**Protein levels in cell-free extracts of Escherichia coli BL21(DE3) engineered to overexpress translation machinery or CFP (rows 1–150 of 300)**

Whole-cell extracts for cell-free protein synthesis were made from four E. coli BL21(DE3) preparations, all induced with IPTG during growth at 30 °C in rich 2YTP medium and lysed by sonication. The control was the plain strain grown without plasmids or antibiotics. The other three carried plasmids and were grown with antibiotics: one overexpressed cyan fluorescent protein as a burden control, one overexpressed the elongation factors EF-Tu and EF-Ts, and one was a mixed culture of seven strains, each overexpressing one or two translation factors, in which the EF-Tu/EF-Ts strain made up half the inoculum. EF-Tu delivers aminoacyl-tRNAs to the ribosome and EF-Ts regenerates active EF-Tu, so raising these factors is meant to speed translation in the extract. The study found, however, that the factors themselves do not account for the gain: their overexpression reprogrammed the host proteome, and this shift contributes to the better extract.

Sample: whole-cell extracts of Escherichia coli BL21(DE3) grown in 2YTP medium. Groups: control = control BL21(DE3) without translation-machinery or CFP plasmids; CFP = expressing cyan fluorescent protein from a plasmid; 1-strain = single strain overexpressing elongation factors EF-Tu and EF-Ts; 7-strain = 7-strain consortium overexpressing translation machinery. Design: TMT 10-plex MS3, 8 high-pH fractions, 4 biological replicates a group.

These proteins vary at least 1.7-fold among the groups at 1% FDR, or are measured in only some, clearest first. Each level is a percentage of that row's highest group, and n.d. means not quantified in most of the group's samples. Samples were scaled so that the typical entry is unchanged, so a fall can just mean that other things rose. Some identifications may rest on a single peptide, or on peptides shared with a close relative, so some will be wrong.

Symbol,Accession,Description,control,CFP,1-strain,7-strain
ECBD_2908,A0A140NB96,"Transcriptional regulator, LacI family",15,100,73,77
infB,A0A140N3T4,'(Translation initiation factor IF-2,11,9,10,100
ECBD_3865,A0A140NCS1,N-acetylmuramoyl-L-alanine amidase,16,18,100,70
ECBD_1021,A0A140N4A2,"PTS system, glucitol/sorbitol-specific IIA subunit",100,23,12,15
ECBD_1022,A0A140N634,"PTS system, glucitol/sorbitol-specific, IIBC subunit",100,20,11,16
ECBD_1020,A0A140N6N7,Short-chain dehydrogenase/reductase SDR,100,23,9,12
glaH,A0A140N6S1,Glutarate 2-hydroxylase,100,32,10,13
ECBD_3912,A0A140NE28,Glycoside hydrolase family 4,100,31,11,13
frr,A0A140NAU7,'(Ribosome-recycling factor,22,20,23,100
garR,A0A140N5J6,2-hydroxy-3-oxopropionate reductase,100,45,21,26
ECBD_1423,A0A140N7T5,Lipopolysaccharide kinase,100,59,19,39
ECBD_3315,A0A140NFL4,Transferase hexapeptide repeat containing protein,100,36,18,20
ECBD_1564,A0A140N8E6,Protein-N(Pi)-phosphohistidine--sugar phosphotransferase,100,69,16,20
ECBD_0415,A0A140N508,Bacterioferritin,100,33,16,18
ECBD_3911,A0A140NC48,Sugar (Glycoside-Pentoside-Hexuronide) transporter,100,26,7,9
ECBD_1563,A0A140N8Q5,Putative PTS IIA-like nitrogen-regulatory protein PtsN,100,77,12,18
tnaA,A0A140NGF8,Tryptophanase,100,18,7,9
gatY,A0A140NA64,"D-tagatose-1,6-bisphosphate aldolase subunit GatY",100,67,18,22
ECBD_2592,A0A140NB56,Glucose-1-phosphatase,100,47,25,25
ECBD_3988,A0A140NFG4,CsbD family protein,100,35,24,26
ECBD_3806,A0A140NEX7,Periplasmic binding protein/LacI transcriptional regulator,100,31,24,23
ECBD_1566,A0A140N870,Alcohol dehydrogenase GroES domain protein,100,59,21,20
ECBD_2217,A0A140N9D7,"Transcriptional regulator, LysR family",86,100,23,35
ECBD_2771,A0A140N9R5,Regulatory CII family protein,32,21,100,79
ECBD_1023,A0A140N8M1,"PTS system, glucitol/sorbitol-specific, IIC subunit",100,30,21,26
ECBD_2159,A0A140NCE1,30S ribosomal subunit S22,100,41,23,26
ECBD_1392,A0A140NAA6,Uncharacterized protein,100,46,24,30
ECBD_0615,A0A140N5Q9,D-galactonate transporter,100,47,23,27
lacZ,A0A140NDI2,Beta-galactosidase,100,44,32,30
ECBD_4279,A0A140NHP9,Periplasmic binding protein/LacI transcriptional regulator,100,39,25,26
gatZ,A0A140N6E5,"D-tagatose-1,6-bisphosphate aldolase subunit GatZ",100,77,24,25
glpK,A0A140SS73,Glycerol kinase,100,38,31,32
ECBD_1642,A0A140NAP4,"Transcriptional regulator, LysR family",26,24,100,70
prfA,A0A140NAI0,Peptide chain release factor 1,34,38,37,100
ECBD_0923,A0A140N8Q7,Periplasmic binding protein/LacI transcriptional regulator,100,32,27,24
astC,A0A140N9B6,Succinylornithine transaminase,100,39,24,29
metE,A0A140SS95,5-methyltetrahydropteroyltriglutamate--homocysteine methyltransferase,100,33,42,48
hchA,A0A140N902,Protein/nucleic acid deglycase HchA,100,48,28,27
ECBD_3350,A0A140NF98,Iron-sulfur cluster binding protein,100,70,32,34
ECBD_2225,A0A140N9Z6,Aldehyde Dehydrogenase,100,44,25,27
ECBD_1565,A0A140NAS1,"PTS system, galactitol-specific IIC subunit",100,62,27,27
ECBD_0180,A0A140N4F2,Cold-shock DNA-binding domain protein,32,52,100,91
yaeH,A0A140NG05,UPF0325 protein YaeH,100,77,40,42
garD,A0A140N622,Galactarate dehydratase (L-threo-forming),100,39,29,29
lsrF,A0A140N9X4,"3-hydroxy-5-phosphonooxypentane-2,4-dione thiolase",100,50,32,33
ECBD_2590,A0A140N993,NAD(P)H dehydrogenase (quinone),100,40,27,32
ECBD_3314,A0A140ND47,"Oligosaccharide/H+ symporter, major facilitator superfamily (MFS)",100,37,28,28
ECBD_0641,A0A140N7Y1,Uncharacterized protein,100,70,34,41
ECBD_3645,A0A140NFZ6,Transport-associated,100,49,36,45
ECBD_3311,A0A140NF20,"Transcriptional regulator, IclR family",100,58,33,42
dps,A0A140NDN9,DNA protection during starvation protein,100,67,37,38
ECBD_1944,A0A140NB77,Phosphoenolpyruvate synthase,78,100,40,38
ECBD_1088,A0A140N730,Sigma 54 modulation protein/ribosomal protein S30EA,100,50,30,27
ECBD_1913,A0A140NBF7,Catalase,100,47,31,36
ECBD_2157,A0A140NAD7,Peroxiredoxin,100,47,33,37
ECBD_2343,A0A140NCK8,Aconitate hydratase,100,82,46,51
ECBD_2993,A0A140NC86,Transporter-associated region,46,61,100,81
ECBD_1644,A0A140N6M1,Sulf_transp domain-containing protein,41,48,100,86
ECBD_0618,A0A140N388,Glycerate kinase,100,65,39,42
ECBD_0739,A0A140N5C4,Uncharacterized protein,82,100,38,48
ECBD_2536,A0A140NAB8,"Glutaredoxin, GrxB family",100,57,42,43
ECBD_3891,A0A140NE08,FxsA cytoplasmic membrane protein,41,69,100,82
ECBD_3223,A0A140NDA3,BolA family protein,100,76,41,51
ais,A0A140NA26,Lipopolysaccharide core heptose(II)-phosphate phosphatase,50,84,100,89
ECBD_4107,A0A140SS92,"Sulfate ABC transporter, periplasmic sulfate-binding protein",100,74,35,38
ECBD_0340,A0A140N394,"Two component transcriptional regulator, winged helix family",100,86,50,67
rimK,A0A140NBJ8,Ribosomal protein S6--L-glutamate ligase,95,100,39,55
ECBD_1292,A0A140N4Z3,"Signal transduction histidine kinase, LytS",35,33,40,100
ECBD_2280,A0A140N9K0,Amidohydrolase,84,100,42,43
ECBD_0794,A0A140N4C9,Ribosomal RNA small subunit methyltransferase E,45,45,51,100
ECBD_3798,A0A140NGY2,Cytochrome b562,100,78,48,44
ECBD_2214,A0A140NCJ3,Uncharacterized protein,100,53,26,39
slmA,A0A140N4D3,Nucleoid occlusion factor SlmA,100,77,44,62
ECBD_2024,A0A140N8X1,"PTS system, maltose and glucose-specific IIBC subunit",52,41,100,79
malK,A0A140NHG8,Maltose/maltodextrin import ATP-binding protein MalK,100,49,43,47
ECBD_3072,A0A140NEA4,TonB-dependent siderophore receptor,52,57,100,99
ECBD_4022,A0A140NF15,Isocitrate lyase,89,100,36,38
ECBD_2812,A0A140N9V3,"Cationic amino acid ABC transporter, periplasmic binding protein",100,75,43,41
ECBD_3791,A0A140NDQ8,Magnesium-translocating P-type ATPase,50,60,68,100
ibpB,A0A140N3G6,Small heat shock protein IbpB,26,68,100,74
ECBD_0192,A0A140N3X6,Extracellular solute-binding protein family 5,100,49,46,44
acs,A0A140NGU5,Acetyl-coenzyme A synthetase,100,59,41,39
mdh,A0A140N775,Malate dehydrogenase,100,75,44,43
ECBD_2190,A0A140N852,Alcohol dehydrogenase zinc-binding domain protein,100,73,42,46
ackA,A0A140N7M5,Acetate kinase,50,52,100,91
ECBD_3280,A0A140NF29,PsiF repeat protein,100,40,26,32
ECBD_4002,A0A140NCD0,Maltodextrin-binding protein,100,34,35,32
ECBD_2141,A0A140N782,Sulfatase,100,46,30,29
ECBD_3198,A0A140NC64,Uncharacterized protein,100,77,41,44
ECBD_0527,A0A140N307,,97,100,34,50
gcvT,A0A140N8G3,Aminomethyltransferase,100,85,50,45
rhlE,A0A140NBQ1,ATP-dependent RNA helicase RhlE,50,62,100,93
ECBD_0195,A0A140N6B0,"Oligopeptide/dipeptide ABC transporter, ATPase subunit",34,66,100,61
pdxY,A0A140NBG9,Pyridoxal kinase PdxY,54,100,80,72
pckA,A0A140N510,Phosphoenolpyruvate carboxykinase (ATP),73,100,47,41
ECBD_4157,A0A140SSA2,Glutamine synthetase,100,65,50,49
ECBD_1054,A0A140N935,Peptidoglycan-binding LysM,100,64,49,54
ECBD_3892,A0A140NGN0,Aspartate ammonia-lyase,100,73,54,46
ECBD_1095,A0A140N8V5,Phospholipase D/Transphosphatidylase,100,95,47,61
ECBD_2309,A0A140NA67,Phage shock operon rhodanese PspE,100,67,46,39
crl,A0A140NF84,Sigma factor-binding protein Crl,100,89,43,53
rihC,A0A140NDU1,Non-specific ribonucleoside hydrolase RihC,100,62,48,56
ECBD_4018,A0A140NFK0,Methionine synthase,100,84,50,70
ycfP,A0A140NDC1,UPF0227 protein YcfP,100,94,47,62
ECBD_3058,A0A140NEW4,Short-chain dehydrogenase/reductase SDR,49,55,100,96
ubiC,A0A140NGX6,Chorismate pyruvate-lyase,100,80,50,63
ECBD_2723,A0A140NDZ1,Thiamine pyrophosphate protein TPP binding domain protein,100,53,39,45
ECBD_1371,A0A140N7V5,"Transcriptional regulator, LysR family",100,93,49,57
ECBD_1353,A0A140N7L7,ABC transporter related,95,100,54,60
ECBD_4023,A0A140NCE9,Malate synthase,100,92,41,41
ECBD_2284,A0A140NC74,UspA domain protein,85,100,53,52
ECBD_3668,A0A140NEJ5,"3,4-dihydroxyphenylacetate 2,3-dioxygenase",100,46,56,63
ECBD_1507,A0A140N9Y3,"Transcriptional regulator, LacI family",100,74,47,44
ECBD_2470,A0A140NB71,Histidine kinase,52,73,100,91
ECBD_2248,A0A140N7I5,UspA domain protein,73,100,48,51
ECBD_2523,A0A140NDE8,Flagellar basal body protein,100,60,38,70
frdC,A0A140NEM3,Fumarate reductase subunit C,100,70,53,49
ECBD_4097,A0A140SS90,MIP family channel protein,100,41,46,45
ECBD_2814,A0A140NBR9,ABC transporter related,100,82,45,51
ECBD_3998,A0A140NFH4,Maltose operon periplasmic,100,53,55,50
sucD,A0A140N9G2,Succinate--CoA ligase,81,100,53,49
ECBD_1041,A0A140N4B7,Binding-protein-dependent transport systems inner membrane component,30,32,100,62
ECBD_4078,A0A140SS69,Iron-containing alcohol dehydrogenase,100,71,50,53
ECBD_2712,A0A140NBG5,"ATP-dependent Clp protease, ATP-binding subunit clpA",100,71,45,54
ECBD_1512,A0A140N8L0,FAD-dependent pyridine nucleotide-disulphide oxidoreductase,100,74,36,35
ECBD_0742,A0A140N7V1,4Fe-4S ferredoxin iron-sulfur binding domain protein,72,100,49,50
gcvP,A0A140N4G4,Glycine dehydrogenase (decarboxylating),100,82,55,50
ECBD_3920,A0A140NER5,"Metabolite/H+ symporter, major facilitator superfamily (MFS)",46,55,84,100
sucC,A0A140NBF4,Succinate--CoA ligase,83,100,53,48
ECBD_1349,A0A140N5U8,"Cationic amino acid ABC transporter, periplasmic binding protein",100,73,52,45
minE,A0A140NB50,Cell division topological specificity factor,88,100,47,51
ECBD_2034,A0A140N8Y0,Fumarate hydratase class I,100,73,54,50
ECBD_0288,A0A140N4W8,Extracellular solute-binding protein family 1,100,58,50,52
ECBD_3457,A0A140NAV6,Periplasmic serine endoprotease DegP-like,100,65,50,49
ECBD_3917,A0A140NF95,Sulfatase,57,83,100,92
ECBD_2996,A0A140N9M6,Extracellular solute-binding protein family 3,100,71,53,47
ECBD_2447,A0A140N8V2,Site-determining protein,87,100,52,64
fumC,A0A140NBG7,Fumarate hydratase class II,100,46,50,53
cysH,A0A140N725,Phosphoadenosine phosphosulfate reductase,100,82,53,58
ECBD_0989,A0A140N973,"Transcriptional regulator, DeoR family",62,100,45,54
ECBD_1058,A0A140N6Z3,Succinic semialdehyde dehydrogenase,100,76,47,53
glgC,A0A140N2G7,Glucose-1-phosphate adenylyltransferase,86,100,49,46
hisG,A0A140N7V2,ATP phosphoribosyltransferase,57,69,56,100
ECBD_3793,A0A140NGH6,"PTS system, trehalose-specific IIBC subunit",76,55,100,91
ECBD_1969,A0A140N9V8,Pyruvate kinase,58,60,100,89
ECBD_2023,A0A140N6Y0,Aminotransferase class I and II,55,64,100,97
ECBD_3875,A0A140NCT2,Fumarate reductase flavoprotein subunit,100,69,56,53
ECBD_3616,A0A140NC35,Bifunctional aspartokinase/homoserine dehydrogenase,100,57,79,86
ECBD_1744,A0A140NB73,Trehalose-6-phosphate synthase,100,56,50,51
mreB,A0A140N582,Cell shape-determining protein MreB,100,95,55,76

The translation factors IF-2 (infB) and ribosome-recycling factor (frr) peak in the seven-strain mix, consistent with overexpression by its member strains. The plain control is highest for several catabolic and sugar-uptake proteins, including the glucitol/sorbitol PTS subunits and tryptophanase, as well as the iron-storage protein bacterioferritin. Because only the control lacks plasmids and antibiotic selection, part of what sets it apart may reflect plasmid carriage rather than the specific overexpressed proteins. The four replicates per extract come from two independent extract preparations, so they are not four independent cultures.